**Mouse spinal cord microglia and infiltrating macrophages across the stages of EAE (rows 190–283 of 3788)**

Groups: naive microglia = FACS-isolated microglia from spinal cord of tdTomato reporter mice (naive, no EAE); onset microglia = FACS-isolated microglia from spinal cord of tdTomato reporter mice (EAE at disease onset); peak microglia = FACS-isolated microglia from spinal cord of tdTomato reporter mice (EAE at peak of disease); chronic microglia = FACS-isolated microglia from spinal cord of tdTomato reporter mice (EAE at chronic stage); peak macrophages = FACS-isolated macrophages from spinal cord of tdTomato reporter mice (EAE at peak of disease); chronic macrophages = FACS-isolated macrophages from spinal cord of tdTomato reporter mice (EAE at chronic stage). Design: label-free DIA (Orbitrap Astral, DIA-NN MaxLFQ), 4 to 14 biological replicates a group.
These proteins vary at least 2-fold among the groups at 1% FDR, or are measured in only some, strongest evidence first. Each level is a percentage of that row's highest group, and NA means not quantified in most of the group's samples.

H1-0 (Histone H1.0): naive microglia = 73, onset microglia = 100, peak microglia = 15, chronic microglia = 25, peak macrophages = 8, chronic macrophages = 8; Clec12a (C-type lectin domain family 12 member A): naive microglia = 28, onset microglia = NA, peak microglia = 33, chronic microglia = 7, peak macrophages = 90, chronic macrophages = 100; Lpcat2 (Lysophosphatidylcholine acyltransferase 2): naive microglia = 100, onset microglia = 94, peak microglia = 56, chronic microglia = 79, peak macrophages = 21, chronic macrophages = 21; Ptgds (Prostaglandin-H2 D-isomerase): naive microglia = 100, onset microglia = 30, peak microglia = 9, chronic microglia = 15, peak macrophages = 3, chronic macrophages = 5; Prkca (Protein kinase C alpha type): naive microglia = 100, onset microglia = 89, peak microglia = 47, chronic microglia = 48, peak macrophages = 9, chronic macrophages = 15; Itgb5 (Integrin beta-5): naive microglia = 93, onset microglia = 100, peak microglia = 75, chronic microglia = 90, peak macrophages = 16, chronic macrophages = 24; Ifi205a (Interferon-activable protein 205-A): naive microglia = 10, onset microglia = 15, peak microglia = 36, chronic microglia = 39, peak macrophages = 90, chronic macrophages = 100; Gja1 (Gap junction alpha-1 protein): naive microglia = 98, onset microglia = 100, peak microglia = 29, chronic microglia = 41, peak macrophages = 7, chronic macrophages = 7; Mical1 ([F-actin]-monooxygenase MICAL1): naive microglia = 17, onset microglia = 16, peak microglia = 24, chronic microglia = 30, peak macrophages = 40, chronic macrophages = 100; Plxnc1 (Plexin-C1): naive microglia = 15, onset microglia = NA, peak microglia = 14, chronic microglia = 20, peak macrophages = 67, chronic macrophages = 100; Fasn (Fatty acid synthase): naive microglia = 16, onset microglia = 15, peak microglia = 29, chronic microglia = 22, peak macrophages = 67, chronic macrophages = 100; Tap1 (Antigen peptide transporter 1): naive microglia = 17, onset microglia = 21, peak microglia = 68, chronic microglia = 54, peak macrophages = 83, chronic macrophages = 100; H2-K1 (H-2 class I histocompatibility antigen, K-B alpha chain): naive microglia = 13, onset microglia = 16, peak microglia = 91, chronic microglia = 64, peak macrophages = 100, chronic macrophages = 77; Flot2 (Flotillin-2): naive microglia = 25, onset microglia = 28, peak microglia = 27, chronic microglia = 20, peak macrophages = 92, chronic macrophages = 100; Myadm (Myeloid-associated differentiation marker): naive microglia = 22, onset microglia = 21, peak microglia = 14, chronic microglia = 15, peak macrophages = 39, chronic macrophages = 100; Trim2 (Tripartite motif-containing protein 2): naive microglia = 100, onset microglia = 99, peak microglia = 34, chronic microglia = 46, peak macrophages = 9, chronic macrophages = NA; Plin3 (Perilipin-3): naive microglia = 22, onset microglia = 23, peak microglia = 31, chronic microglia = 29, peak macrophages = 70, chronic macrophages = 100; Eml2 (Echinoderm microtubule-associated protein-like 2): naive microglia = 17, onset microglia = 20, peak microglia = 30, chronic microglia = 37, peak macrophages = 67, chronic macrophages = 100; Slc1a5 (Neutral amino acid transporter B(0)): naive microglia = NA, onset microglia = 14, peak microglia = 35, chronic microglia = 20, peak macrophages = 100, chronic macrophages = 98; Keap1 (Kelch-like ECH-associated protein 1): naive microglia = 17, onset microglia = 19, peak microglia = 53, chronic microglia = 29, peak macrophages = 100, chronic macrophages = 95; Fabp5 (Fatty acid-binding protein 5): naive microglia = 7, onset microglia = 7, peak microglia = 30, chronic microglia = 76, peak macrophages = 100, chronic macrophages = 96; Tmcc3 (Transmembrane and coiled-coil domain protein 3): naive microglia = 100, onset microglia = 86, peak microglia = 42, chronic microglia = 54, peak macrophages = 17, chronic macrophages = 24; Cyth1 (Cytohesin-1): naive microglia = 15, onset microglia = 13, peak microglia = 42, chronic microglia = 19, peak macrophages = 100, chronic macrophages = 75; Eps8 (Epidermal growth factor receptor kinase substrate 8): naive microglia = 30, onset microglia = 22, peak microglia = 33, chronic microglia = 17, peak macrophages = 86, chronic macrophages = 100; Cers6 (Ceramide synthase 6): naive microglia = 13, onset microglia = 15, peak microglia = 24, chronic microglia = 16, peak macrophages = 100, chronic macrophages = 79; Arsg (Arylsulfatase G): naive microglia = 100, onset microglia = 46, peak microglia = 14, chronic microglia = 32, peak macrophages = 7, chronic macrophages = NA; Fxyd5 (FXYD domain-containing ion transport regulator 5): naive microglia = 16, onset microglia = NA, peak microglia = 29, chronic microglia = 13, peak macrophages = 100, chronic macrophages = 88; Flot1 (Flotillin-1): naive microglia = 25, onset microglia = 29, peak microglia = 27, chronic microglia = 20, peak macrophages = 87, chronic macrophages = 100; Prkar2b (cAMP-dependent protein kinase type II-beta regulatory subunit): naive microglia = 15, onset microglia = 20, peak microglia = 19, chronic microglia = 13, peak macrophages = 100, chronic macrophages = 79; Taok3 (Serine/threonine-protein kinase TAO3): naive microglia = 25, onset microglia = 23, peak microglia = 37, chronic microglia = 26, peak macrophages = 61, chronic macrophages = 100.
Niban1 (Protein Niban 1): naive microglia = 23, onset microglia = 19, peak microglia = 18, chronic microglia = 15, peak macrophages = 51, chronic macrophages = 100; Syngr1 (Synaptogyrin-1): naive microglia = 64, onset microglia = 54, peak microglia = 41, chronic microglia = 100, peak macrophages = 10, chronic macrophages = 9; Lyz2 (Lysozyme C-2): naive microglia = 6, onset microglia = 7, peak microglia = 41, chronic microglia = 23, peak macrophages = 100, chronic macrophages = 76; Zmynd11 (Zinc finger MYND domain-containing protein 11): naive microglia = 86, onset microglia = 100, peak microglia = 21, chronic microglia = 32, peak macrophages = 13, chronic macrophages = 18; Plcd1 (1-phosphatidylinositol 4,5-bisphosphate phosphodiesterase delta-1): naive microglia = 97, onset microglia = 96, peak microglia = 67, chronic microglia = 100, peak macrophages = 22, chronic macrophages = 26; Aifm2 (Ferroptosis suppressor protein 1): naive microglia = 10, onset microglia = 14, peak microglia = 35, chronic microglia = 23, peak macrophages = 100, chronic macrophages = 65; Trim16 (Tripartite motif-containing protein 16): naive microglia = NA, onset microglia = 19, peak microglia = 24, chronic microglia = 9, peak macrophages = 86, chronic macrophages = 100; Ccdc88a (Girdin): naive microglia = 20, onset microglia = 19, peak microglia = 33, chronic microglia = 23, peak macrophages = 71, chronic macrophages = 100; Edil3 (EGF-like repeat and discoidin I-like domain-containing protein 3): naive microglia = 84, onset microglia = 100, peak microglia = 44, chronic microglia = 49, peak macrophages = 9, chronic macrophages = NA; Tmsb10 (Thymosin beta-10): naive microglia = 11, onset microglia = 13, peak microglia = 16, chronic microglia = 14, peak macrophages = 69, chronic macrophages = 100; Akr1b7 (Aldo-keto reductase family 1 member B7): naive microglia = 100, onset microglia = 92, peak microglia = 56, chronic microglia = 94, peak macrophages = 17, chronic macrophages = 18; Dna2 (DNA replication ATP-dependent helicase/nuclease DNA2): naive microglia = NA, onset microglia = 16, peak microglia = 53, chronic microglia = 17, peak macrophages = 79, chronic macrophages = 100; Arhgap18 (Rho GTPase-activating protein 18): naive microglia = 25, onset microglia = 26, peak microglia = 23, chronic microglia = 20, peak macrophages = 41, chronic macrophages = 100; Znf512 (Zinc finger protein 512): naive microglia = 94, onset microglia = 100, peak microglia = 17, chronic microglia = 33, peak macrophages = 14, chronic macrophages = 19; Dock5 (Dedicator of cytokinesis protein 5): naive microglia = 21, onset microglia = 19, peak microglia = 21, chronic microglia = 20, peak macrophages = 95, chronic macrophages = 100; Cyria (CYFIP-related Rac1 interactor A): naive microglia = 17, onset microglia = 18, peak microglia = 19, chronic microglia = 24, peak macrophages = 53, chronic macrophages = 100; Smpdl3b (Acid sphingomyelinase-like phosphodiesterase 3b): naive microglia = 13, onset microglia = 11, peak microglia = 22, chronic microglia = 8, peak macrophages = 100, chronic macrophages = 43; Stk17b (Serine/threonine-protein kinase 17B): naive microglia = 37, onset microglia = 24, peak microglia = 32, chronic microglia = 18, peak macrophages = 73, chronic macrophages = 100; Trip13 (Pachytene checkpoint protein 2 homolog): naive microglia = 15, onset microglia = 16, peak microglia = 53, chronic microglia = 29, peak macrophages = 72, chronic macrophages = 100; C1qa (Complement C1q subcomponent subunit A): naive microglia = 83, onset microglia = 91, peak microglia = 87, chronic microglia = 100, peak macrophages = 19, chronic macrophages = 22; Jak2 (Tyrosine-protein kinase JAK2): naive microglia = 20, onset microglia = 18, peak microglia = 19, chronic microglia = 18, peak macrophages = 87, chronic macrophages = 100; Lgals9 (Galectin-9): naive microglia = 90, onset microglia = 100, peak microglia = 45, chronic microglia = 40, peak macrophages = 16, chronic macrophages = 21; Itga6 (Integrin alpha-6): naive microglia = 96, onset microglia = 100, peak microglia = 77, chronic microglia = 82, peak macrophages = 12, chronic macrophages = 16; Ifi211 (Interferon-activable protein 211): naive microglia = 15, onset microglia = 15, peak microglia = 63, chronic microglia = 75, peak macrophages = 100, chronic macrophages = 97; Anxa6 (Annexin A6): naive microglia = 28, onset microglia = 24, peak microglia = 29, chronic microglia = 27, peak macrophages = 67, chronic macrophages = 100; Daglb (Diacylglycerol lipase-beta): naive microglia = 77, onset microglia = 66, peak microglia = 65, chronic microglia = 100, peak macrophages = 20, chronic macrophages = 25; Mvp (Major vault protein): naive microglia = 21, onset microglia = 20, peak microglia = 40, chronic microglia = 28, peak macrophages = 93, chronic macrophages = 100; Cnn3 (Calponin-3): naive microglia = NA, onset microglia = NA, peak microglia = 17, chronic microglia = 8, peak macrophages = 100, chronic macrophages = 45; Tbc1d1 (TBC1 domain family member 1): naive microglia = 24, onset microglia = 22, peak microglia = 49, chronic microglia = 35, peak macrophages = 74, chronic macrophages = 100; H2-D1 (H-2 class I histocompatibility antigen, D-B alpha chain): naive microglia = 17, onset microglia = 19, peak microglia = 100, chronic microglia = 94, peak macrophages = 84, chronic macrophages = 72.
Cd36 (Platelet glycoprotein 4): naive microglia = 28, onset microglia = 18, peak microglia = 100, chronic microglia = 60, peak macrophages = 8, chronic macrophages = 13; Spart (Spartin): naive microglia = 97, onset microglia = 100, peak microglia = 61, chronic microglia = 76, peak macrophages = 22, chronic macrophages = 30; Pygl (Glycogen phosphorylase, liver form): naive microglia = 15, onset microglia = 16, peak microglia = 31, chronic microglia = 27, peak macrophages = 100, chronic macrophages = 94; Csf1r (Macrophage colony-stimulating factor 1 receptor): naive microglia = 100, onset microglia = 92, peak microglia = 46, chronic microglia = 47, peak macrophages = 19, chronic macrophages = 20; Fdps (Farnesyl pyrophosphate synthase): naive microglia = 18, onset microglia = 15, peak microglia = 38, chronic microglia = 21, peak macrophages = 100, chronic macrophages = 57; Arhgef1 (Rho guanine nucleotide exchange factor 1): naive microglia = 33, onset microglia = 29, peak microglia = 31, chronic microglia = 24, peak macrophages = 69, chronic macrophages = 100; Naprt (Nicotinate phosphoribosyltransferase): naive microglia = 78, onset microglia = 79, peak microglia = 84, chronic microglia = 100, peak macrophages = 19, chronic macrophages = 32; Stat5a (Signal transducer and activator of transcription 5A): naive microglia = 26, onset microglia = 27, peak microglia = 25, chronic microglia = 23, peak macrophages = 59, chronic macrophages = 100; Cd47 (Leukocyte surface antigen CD47): naive microglia = 21, onset microglia = 17, peak microglia = 21, chronic microglia = 18, peak macrophages = 64, chronic macrophages = 100; Cbr1 (Carbonyl reductase [NADPH] 1): naive microglia = 76, onset microglia = 78, peak microglia = 60, chronic microglia = 100, peak macrophages = 22, chronic macrophages = 22; Slc7a2 (Cationic amino acid transporter 2): naive microglia = NA, onset microglia = NA, peak microglia = 9, chronic microglia = 4, peak macrophages = 100, chronic macrophages = 26; Irak3 (Interleukin-1 receptor-associated kinase 3): naive microglia = 14, onset microglia = 13, peak microglia = 19, chronic microglia = 17, peak macrophages = 100, chronic macrophages = 59; Dennd3 (DENN domain-containing protein 3): naive microglia = NA, onset microglia = NA, peak microglia = 20, chronic microglia = 12, peak macrophages = 85, chronic macrophages = 100; Man1a2 (Mannosyl-oligosaccharide 1,2-alpha-mannosidase IB): naive microglia = 100, onset microglia = 93, peak microglia = 71, chronic microglia = 71, peak macrophages = 26, chronic macrophages = 27; Cep68 (Centrosomal protein of 68 kDa): naive microglia = 94, onset microglia = 100, peak microglia = 19, chronic microglia = 31, peak macrophages = 8, chronic macrophages = NA; Smap2 (Stromal membrane-associated protein 2): naive microglia = 100, onset microglia = 87, peak microglia = 57, chronic microglia = 91, peak macrophages = 37, chronic macrophages = 20; Tap2 (Antigen peptide transporter 2): naive microglia = 21, onset microglia = 20, peak microglia = 87, chronic microglia = 70, peak macrophages = 84, chronic macrophages = 100; Slc7a1 (High affinity cationic amino acid transporter 1): naive microglia = 14, onset microglia = 17, peak microglia = 34, chronic microglia = 12, peak macrophages = 100, chronic macrophages = 92; Ccr1 (C-C chemokine receptor type 1): naive microglia = 5, onset microglia = NA, peak microglia = 10, chronic microglia = 4, peak macrophages = 100, chronic macrophages = 25; Adgre5 (Adhesion G protein-coupled receptor E5): naive microglia = NA, onset microglia = NA, peak microglia = 7, chronic microglia = NA, peak macrophages = 85, chronic macrophages = 100; Srsf9 (Serine/arginine-rich splicing factor 9): naive microglia = 92, onset microglia = 100, peak microglia = 59, chronic microglia = 72, peak macrophages = 22, chronic macrophages = 25; Galnt12 (Polypeptide N-acetylgalactosaminyltransferase 12): naive microglia = 77, onset microglia = 100, peak microglia = 74, chronic microglia = 61, peak macrophages = 14, chronic macrophages = 26; Srgap2 (SLIT-ROBO Rho GTPase-activating protein 2): naive microglia = 100, onset microglia = 89, peak microglia = 46, chronic microglia = 51, peak macrophages = 22, chronic macrophages = 25; Rrm1 (Ribonucleoside-diphosphate reductase large subunit): naive microglia = 16, onset microglia = 14, peak microglia = 56, chronic microglia = 16, peak macrophages = 99, chronic macrophages = 100; Chn2 (Beta-chimaerin): naive microglia = 100, onset microglia = 82, peak microglia = 43, chronic microglia = 73, peak macrophages = 17, chronic macrophages = 29; Znf652 (Zinc finger protein 652): naive microglia = 79, onset microglia = 100, peak microglia = 31, chronic microglia = 44, peak macrophages = 16, chronic macrophages = 19; Apobr (Apolipoprotein B receptor): naive microglia = 39, onset microglia = 28, peak microglia = 50, chronic microglia = 21, peak macrophages = 94, chronic macrophages = 100; Fgd2 (FYVE, RhoGEF and PH domain-containing protein 2): naive microglia = 100, onset microglia = 96, peak microglia = 57, chronic microglia = 69, peak macrophages = 14, chronic macrophages = 40; Flii (Protein flightless-1 homolog): naive microglia = 26, onset microglia = 25, peak microglia = 42, chronic microglia = 32, peak macrophages = 98, chronic macrophages = 100; Lig1 (DNA ligase 1): naive microglia = 25, onset microglia = 18, peak microglia = 100, chronic microglia = 16, peak macrophages = 80, chronic macrophages = 82.
Apoa1 (Apolipoprotein A-I): naive microglia = 68, onset microglia = 72, peak microglia = 5, chronic microglia = 10, peak macrophages = 2, chronic macrophages = 100; Il1rn (Interleukin-1 receptor antagonist protein): naive microglia = NA, onset microglia = NA, peak microglia = 12, chronic microglia = 6, peak macrophages = 100, chronic macrophages = 20; Limd1 (LIM domain-containing protein 1): naive microglia = 15, onset microglia = 16, peak microglia = 22, chronic microglia = 16, peak macrophages = 100, chronic macrophages = 61; Ly6c2 (Lymphocyte antigen 6C2): naive microglia = NA, onset microglia = 78, peak microglia = 14, chronic microglia = 5, peak macrophages = 100, chronic macrophages = 94.